Title: Proteome of human HEK293T cells after 6 h and 24 h of MLN4924 versus DMSO vehicle

Human HEK293T cells were given either the DMSO vehicle for 24 h or 2 µM MLN4924 for 6 h or 24 h, and whole-cell lysates were analysed by label-free DIA-PASEF mass spectrometry. MLN4924 (pevonedistat) inhibits the NEDD8-activating enzyme. This blocks neddylation of cullins, which switches off cullin-RING ubiquitin ligases and lets their substrates escape proteasomal degradation.

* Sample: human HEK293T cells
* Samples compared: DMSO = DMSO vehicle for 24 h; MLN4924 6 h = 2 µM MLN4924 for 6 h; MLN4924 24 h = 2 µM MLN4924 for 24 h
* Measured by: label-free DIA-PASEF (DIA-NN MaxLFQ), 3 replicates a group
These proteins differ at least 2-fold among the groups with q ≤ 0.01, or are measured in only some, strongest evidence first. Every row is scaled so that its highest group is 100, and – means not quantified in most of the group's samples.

* TRPC4AP; DMSO = 9, MLN4924 6 h = 44, MLN4924 24 h = 100
* CDT1; DMSO = 12, MLN4924 6 h = 76, MLN4924 24 h = 100
* ZSWIM6; DMSO = 13, MLN4924 6 h = 38, MLN4924 24 h = 100
* KLHL15; DMSO = 16, MLN4924 6 h = 37, MLN4924 24 h = 100
* CDC25A; DMSO = 16, MLN4924 6 h = 74, MLN4924 24 h = 100
* CCNF; DMSO = 13, MLN4924 6 h = 71, MLN4924 24 h = 100
* CCND2; DMSO = 14, MLN4924 6 h = 100, MLN4924 24 h = 76
* KCTD20; DMSO = 15, MLN4924 6 h = 38, MLN4924 24 h = 100
* DCAF15; DMSO = 17, MLN4924 6 h = 55, MLN4924 24 h = 100
* SPOP; DMSO = 20, MLN4924 6 h = 47, MLN4924 24 h = 100
* EFHD1; DMSO = 18, MLN4924 6 h = 45, MLN4924 24 h = 100
* MORF4L1; DMSO = 24, MLN4924 6 h = 63, MLN4924 24 h = 100
* IREB2; DMSO = 24, MLN4924 6 h = 58, MLN4924 24 h = 100
* BTBD1; DMSO = 21, MLN4924 6 h = 48, MLN4924 24 h = 100
* PRAME; DMSO = 19, MLN4924 6 h = 76, MLN4924 24 h = 100
* TRIM44; DMSO = 17, MLN4924 6 h = 62, MLN4924 24 h = 100
* ASB3; DMSO = 21, MLN4924 6 h = 49, MLN4924 24 h = 100
* WEE1; DMSO = 22, MLN4924 6 h = 61, MLN4924 24 h = 100
* FBXO28; DMSO = 27, MLN4924 6 h = 46, MLN4924 24 h = 100
* CCNE1; DMSO = 17, MLN4924 6 h = 47, MLN4924 24 h = 100
* NUSAP1; DMSO = 22, MLN4924 6 h = 52, MLN4924 24 h = 100
* CDC25B; DMSO = 21, MLN4924 6 h = 77, MLN4924 24 h = 100
* ORC1; DMSO = 27, MLN4924 6 h = 54, MLN4924 24 h = 100
* TSPYL2; DMSO = 22, MLN4924 6 h = 63, MLN4924 24 h = 100
* KPNA5; DMSO = 26, MLN4924 6 h = 42, MLN4924 24 h = 100
* TSPYL1; DMSO = 29, MLN4924 6 h = 76, MLN4924 24 h = 100
* CCNE2; DMSO = 21, MLN4924 6 h = 34, MLN4924 24 h = 100
* PCMTD2; DMSO = 29, MLN4924 6 h = 71, MLN4924 24 h = 100
* USP11; DMSO = 32, MLN4924 6 h = 66, MLN4924 24 h = 100
* ETNK1; DMSO = 24, MLN4924 6 h = 42, MLN4924 24 h = 100
* WSB1; DMSO = –, MLN4924 6 h = 25, MLN4924 24 h = 100
* BRWD3; DMSO = 26, MLN4924 6 h = 34, MLN4924 24 h = 100
* MORF4L2; DMSO = 27, MLN4924 6 h = 88, MLN4924 24 h = 100
* AMOT; DMSO = 100, MLN4924 6 h = 96, MLN4924 24 h = 33
* TRIB3; DMSO = 24, MLN4924 6 h = 100, MLN4924 24 h = 76
* RNF187; DMSO = 21, MLN4924 6 h = 81, MLN4924 24 h = 100
* RBBP8; DMSO = 32, MLN4924 6 h = 80, MLN4924 24 h = 100
* SHCBP1; DMSO = 35, MLN4924 6 h = 56, MLN4924 24 h = 100
* ASB7; DMSO = 27, MLN4924 6 h = 34, MLN4924 24 h = 100
* HSF2; DMSO = 24, MLN4924 6 h = 49, MLN4924 24 h = 100
* FEM1B; DMSO = 36, MLN4924 6 h = 61, MLN4924 24 h = 100
* PNMA1; DMSO = 32, MLN4924 6 h = 100, MLN4924 24 h = 89
* PARP4; DMSO = 31, MLN4924 6 h = 69, MLN4924 24 h = 100
* CLSPN; DMSO = 35, MLN4924 6 h = 54, MLN4924 24 h = 100
* FBXO38; DMSO = 33, MLN4924 6 h = 64, MLN4924 24 h = 100
* RAB40C; DMSO = 29, MLN4924 6 h = 65, MLN4924 24 h = 100
* AJUBA; DMSO = 33, MLN4924 6 h = 56, MLN4924 24 h = 100
* IDI1; DMSO = 32, MLN4924 6 h = 44, MLN4924 24 h = 100
* GP1BB; DMSO = 100, MLN4924 6 h = 62, MLN4924 24 h = 22
* AMBRA1; DMSO = 32, MLN4924 6 h = 48, MLN4924 24 h = 100
* BTBD10; DMSO = 27, MLN4924 6 h = 49, MLN4924 24 h = 100
* ZER1; DMSO = 29, MLN4924 6 h = 67, MLN4924 24 h = 100
* ZCCHC12; DMSO = 34, MLN4924 6 h = 76, MLN4924 24 h = 100
* KLHDC2; DMSO = 39, MLN4924 6 h = 76, MLN4924 24 h = 100
* PHTF2; DMSO = –, MLN4924 6 h = 33, MLN4924 24 h = 100
* CTNNB1; DMSO = 40, MLN4924 6 h = 75, MLN4924 24 h = 100
* FAR2; DMSO = 100, MLN4924 6 h = 83, MLN4924 24 h = 37
* PIK3R3; DMSO = 29, MLN4924 6 h = 54, MLN4924 24 h = 100
* FBXO21; DMSO = 32, MLN4924 6 h = 49, MLN4924 24 h = 100
* GGNBP2; DMSO = 37, MLN4924 6 h = 72, MLN4924 24 h = 100
* CAPN7; DMSO = 40, MLN4924 6 h = 65, MLN4924 24 h = 100
* FEM1A; DMSO = 28, MLN4924 6 h = 100, MLN4924 24 h = 87
* SRXN1; DMSO = 31, MLN4924 6 h = 41, MLN4924 24 h = 100
* CRY1; DMSO = 30, MLN4924 6 h = 51, MLN4924 24 h = 100
* KLHL8; DMSO = 38, MLN4924 6 h = 60, MLN4924 24 h = 100
* KCTD3; DMSO = 35, MLN4924 6 h = 72, MLN4924 24 h = 100
* FBXO3; DMSO = 42, MLN4924 6 h = 62, MLN4924 24 h = 100
* KCTD10; DMSO = 30, MLN4924 6 h = 49, MLN4924 24 h = 100
* AGRN; DMSO = 100, MLN4924 6 h = 84, MLN4924 24 h = 35
* KLHL12; DMSO = 40, MLN4924 6 h = 71, MLN4924 24 h = 100
* LRRC41; DMSO = 38, MLN4924 6 h = 69, MLN4924 24 h = 100
* ORC6; DMSO = 32, MLN4924 6 h = 70, MLN4924 24 h = 100
* KCTD9; DMSO = 27, MLN4924 6 h = 38, MLN4924 24 h = 100
* USP37; DMSO = 39, MLN4924 6 h = 58, MLN4924 24 h = 100
* SHKBP1; DMSO = 31, MLN4924 6 h = 70, MLN4924 24 h = 100
* BACH1; DMSO = 36, MLN4924 6 h = 66, MLN4924 24 h = 100
* FNIP2; DMSO = 32, MLN4924 6 h = 56, MLN4924 24 h = 100
* PRICKLE1; DMSO = 31, MLN4924 6 h = 50, MLN4924 24 h = 100
* RBM19; DMSO = 42, MLN4924 6 h = 60, MLN4924 24 h = 100
* FBH1; DMSO = 36, MLN4924 6 h = 52, MLN4924 24 h = 100
* HMOX1; DMSO = 41, MLN4924 6 h = 97, MLN4924 24 h = 100
* PER1; DMSO = 37, MLN4924 6 h = 67, MLN4924 24 h = 100
* BTRC; DMSO = 41, MLN4924 6 h = 53, MLN4924 24 h = 100
* FBXO11; DMSO = 40, MLN4924 6 h = 58, MLN4924 24 h = 100
* SUV39H1; DMSO = 37, MLN4924 6 h = 60, MLN4924 24 h = 100
* PMM1; DMSO = 33, MLN4924 6 h = 88, MLN4924 24 h = 100
* BAHD1; DMSO = 33, MLN4924 6 h = 57, MLN4924 24 h = 100
* MSRB2; DMSO = 70, MLN4924 6 h = 100, MLN4924 24 h = 35
* KLHL20; DMSO = 41, MLN4924 6 h = 64, MLN4924 24 h = 100
* DLG5; DMSO = 35, MLN4924 6 h = 65, MLN4924 24 h = 100
* ZXDC; DMSO = 40, MLN4924 6 h = 78, MLN4924 24 h = 100
* KIF2C; DMSO = 43, MLN4924 6 h = 63, MLN4924 24 h = 100
* CDC20; DMSO = 46, MLN4924 6 h = 93, MLN4924 24 h = 100
* C5orf22; DMSO = 34, MLN4924 6 h = 58, MLN4924 24 h = 100
* MXI1; DMSO = 28, MLN4924 6 h = 66, MLN4924 24 h = 100
* MCC; DMSO = 39, MLN4924 6 h = 80, MLN4924 24 h = 100
* KIF20A; DMSO = 42, MLN4924 6 h = 58, MLN4924 24 h = 100
* UBE2R2; DMSO = 43, MLN4924 6 h = 64, MLN4924 24 h = 100
* MFAP3; DMSO = 100, MLN4924 6 h = 76, MLN4924 24 h = 38
* NEO1; DMSO = 39, MLN4924 6 h = 61, MLN4924 24 h = 100
* ANLN; DMSO = 41, MLN4924 6 h = 57, MLN4924 24 h = 100
* FIRRM; DMSO = 41, MLN4924 6 h = 66, MLN4924 24 h = 100
* LRRC58; DMSO = –, MLN4924 6 h = 41, MLN4924 24 h = 100
* CRY2; DMSO = 33, MLN4924 6 h = 64, MLN4924 24 h = 100
* KCTD5; DMSO = 44, MLN4924 6 h = 55, MLN4924 24 h = 100
* SUFU; DMSO = 39, MLN4924 6 h = 76, MLN4924 24 h = 100
* FBXW11; DMSO = 37, MLN4924 6 h = 56, MLN4924 24 h = 100
* DTL; DMSO = 35, MLN4924 6 h = 94, MLN4924 24 h = 100
* TDG; DMSO = 43, MLN4924 6 h = 92, MLN4924 24 h = 100
* CENPE; DMSO = 32, MLN4924 6 h = 49, MLN4924 24 h = 100
* AXIN2; DMSO = –, MLN4924 6 h = 32, MLN4924 24 h = 100
* SPOPL; DMSO = –, MLN4924 6 h = 35, MLN4924 24 h = 100
* KLHL7; DMSO = 46, MLN4924 6 h = 55, MLN4924 24 h = 100
* LMTK2; DMSO = 44, MLN4924 6 h = 52, MLN4924 24 h = 100
* ECT2; DMSO = 44, MLN4924 6 h = 52, MLN4924 24 h = 100
* LPIN1; DMSO = 37, MLN4924 6 h = 54, MLN4924 24 h = 100
* JUP; DMSO = 47, MLN4924 6 h = 90, MLN4924 24 h = 100
* CDC6; DMSO = 35, MLN4924 6 h = 74, MLN4924 24 h = 100
* FYTTD1; DMSO = 43, MLN4924 6 h = 73, MLN4924 24 h = 100
* TROAP; DMSO = 34, MLN4924 6 h = 42, MLN4924 24 h = 100
* KBTBD7; DMSO = 42, MLN4924 6 h = 65, MLN4924 24 h = 100
* BRD2; DMSO = 40, MLN4924 6 h = 71, MLN4924 24 h = 100
* ATF4; DMSO = 40, MLN4924 6 h = 81, MLN4924 24 h = 100
* RAB11FIP3; DMSO = 36, MLN4924 6 h = 69, MLN4924 24 h = 100
* TRIM24; DMSO = 50, MLN4924 6 h = 69, MLN4924 24 h = 100
* FIGNL1; DMSO = 48, MLN4924 6 h = 64, MLN4924 24 h = 100
* CENPF; DMSO = 49, MLN4924 6 h = 67, MLN4924 24 h = 100
* MRAS; DMSO = 40, MLN4924 6 h = 63, MLN4924 24 h = 100
* LAMA5; DMSO = 100, MLN4924 6 h = 77, MLN4924 24 h = 45
* TRIM11; DMSO = 45, MLN4924 6 h = 74, MLN4924 24 h = 100
* TMEM129; DMSO = 100, MLN4924 6 h = 82, MLN4924 24 h = 43
* ASB1; DMSO = 40, MLN4924 6 h = 59, MLN4924 24 h = 100
* FBXO42; DMSO = 44, MLN4924 6 h = 47, MLN4924 24 h = 100
* SKP2; DMSO = 45, MLN4924 6 h = 67, MLN4924 24 h = 100
* ESCO2; DMSO = 48, MLN4924 6 h = 63, MLN4924 24 h = 100
* MIER3; DMSO = 38, MLN4924 6 h = 68, MLN4924 24 h = 100
* NKIRAS1; DMSO = 43, MLN4924 6 h = 52, MLN4924 24 h = 100
* PHF14; DMSO = 37, MLN4924 6 h = 85, MLN4924 24 h = 100
* KLHL13; DMSO = 43, MLN4924 6 h = 66, MLN4924 24 h = 100
* KLHDC10; DMSO = 39, MLN4924 6 h = 57, MLN4924 24 h = 100
* TBX3; DMSO = 36, MLN4924 6 h = 44, MLN4924 24 h = 100
* PHF10; DMSO = 47, MLN4924 6 h = 67, MLN4924 24 h = 100
* LRRC28; DMSO = 41, MLN4924 6 h = 81, MLN4924 24 h = 100
* CKAP2L; DMSO = 41, MLN4924 6 h = 58, MLN4924 24 h = 100
* GCLM; DMSO = 40, MLN4924 6 h = 54, MLN4924 24 h = 100
* CYTH1; DMSO = 49, MLN4924 6 h = 72, MLN4924 24 h = 100
* GPAM; DMSO = 47, MLN4924 6 h = 56, MLN4924 24 h = 100
* KLRG2; DMSO = 100, MLN4924 6 h = 65, MLN4924 24 h = 43
* KLHL23; DMSO = 38, MLN4924 6 h = 74, MLN4924 24 h = 100
* PLIN2; DMSO = 100, MLN4924 6 h = 86, MLN4924 24 h = 46
* COL6A1; DMSO = 100, MLN4924 6 h = 93, MLN4924 24 h = 44
* FBXL3; DMSO = 42, MLN4924 6 h = 55, MLN4924 24 h = 100
* TXNRD1; DMSO = 42, MLN4924 6 h = 70, MLN4924 24 h = 100
* EGLN2; DMSO = 41, MLN4924 6 h = 100, MLN4924 24 h = 97
* SELENOS; DMSO = 46, MLN4924 6 h = 73, MLN4924 24 h = 100
* DEDD; DMSO = –, MLN4924 6 h = 43, MLN4924 24 h = 100
* DNAJB4; DMSO = 45, MLN4924 6 h = 67, MLN4924 24 h = 100
* PROX1; DMSO = 44, MLN4924 6 h = 48, MLN4924 24 h = 100
* TUT1; DMSO = 50, MLN4924 6 h = 82, MLN4924 24 h = 100
* NEDD8; DMSO = 100, MLN4924 6 h = 43, MLN4924 24 h = 42
* LRR1; DMSO = 42, MLN4924 6 h = 71, MLN4924 24 h = 100
* PPTC7; DMSO = 44, MLN4924 6 h = 71, MLN4924 24 h = 100
* MTARC1; DMSO = 100, MLN4924 6 h = 90, MLN4924 24 h = 41
* BTBD9; DMSO = 45, MLN4924 6 h = 61, MLN4924 24 h = 100
* KDM7A; DMSO = 46, MLN4924 6 h = 89, MLN4924 24 h = 100
* PFKFB3; DMSO = 43, MLN4924 6 h = 69, MLN4924 24 h = 100
* SPICE1; DMSO = 49, MLN4924 6 h = 77, MLN4924 24 h = 100
* DCAF5; DMSO = 45, MLN4924 6 h = 76, MLN4924 24 h = 100
* E2F3; DMSO = 43, MLN4924 6 h = 89, MLN4924 24 h = 100
* CNN2; DMSO = 47, MLN4924 6 h = 67, MLN4924 24 h = 100
* TACC3; DMSO = 47, MLN4924 6 h = 61, MLN4924 24 h = 100
* NRCAM; DMSO = 100, MLN4924 6 h = 73, MLN4924 24 h = 46
* BTBD2; DMSO = 42, MLN4924 6 h = 86, MLN4924 24 h = 100
* RBL2; DMSO = 42, MLN4924 6 h = 84, MLN4924 24 h = 100
* SFT2D3; DMSO = 100, MLN4924 6 h = 89, MLN4924 24 h = 47
* ABT1; DMSO = 49, MLN4924 6 h = 85, MLN4924 24 h = 100
* DCAF4; DMSO = 47, MLN4924 6 h = 66, MLN4924 24 h = 100
* ANXA3; DMSO = 49, MLN4924 6 h = 51, MLN4924 24 h = 100
* ARMC5; DMSO = 45, MLN4924 6 h = 84, MLN4924 24 h = 100
* HSPG2; DMSO = 100, MLN4924 6 h = 80, MLN4924 24 h = 45
* ZWINT; DMSO = 45, MLN4924 6 h = 77, MLN4924 24 h = 100
* STIL; DMSO = 48, MLN4924 6 h = 64, MLN4924 24 h = 100
* NID2; DMSO = 94, MLN4924 6 h = 100, MLN4924 24 h = 49
* ABCC10; DMSO = 100, MLN4924 6 h = 68, MLN4924 24 h = 50
* NAT14; DMSO = 100, MLN4924 6 h = 79, MLN4924 24 h = 50
* SIN3B; DMSO = 50, MLN4924 6 h = 53, MLN4924 24 h = 100
* MCM8; DMSO = 48, MLN4924 6 h = 77, MLN4924 24 h = 100
* FBXW5; DMSO = 50, MLN4924 6 h = 65, MLN4924 24 h = 100
* MYC; DMSO = 50, MLN4924 6 h = 100, MLN4924 24 h = 82
* ZNF589; DMSO = 90, MLN4924 6 h = 100, MLN4924 24 h = 49

Proteins that rise with treatment include classic cullin-RING ligase substrates such as CDT1, CDC25A, WEE1, and cyclins E1 and E2. Several ligase substrate receptors (KLHL15, SPOP, DCAF15, KCTD20, ASB3, BTBD1, FBXO28, cyclin F) also rise, consistent with the loss of their own ligase-driven turnover. Most of these keep climbing from 6 to 24 h, whereas cyclin D2 is highest at 6 h.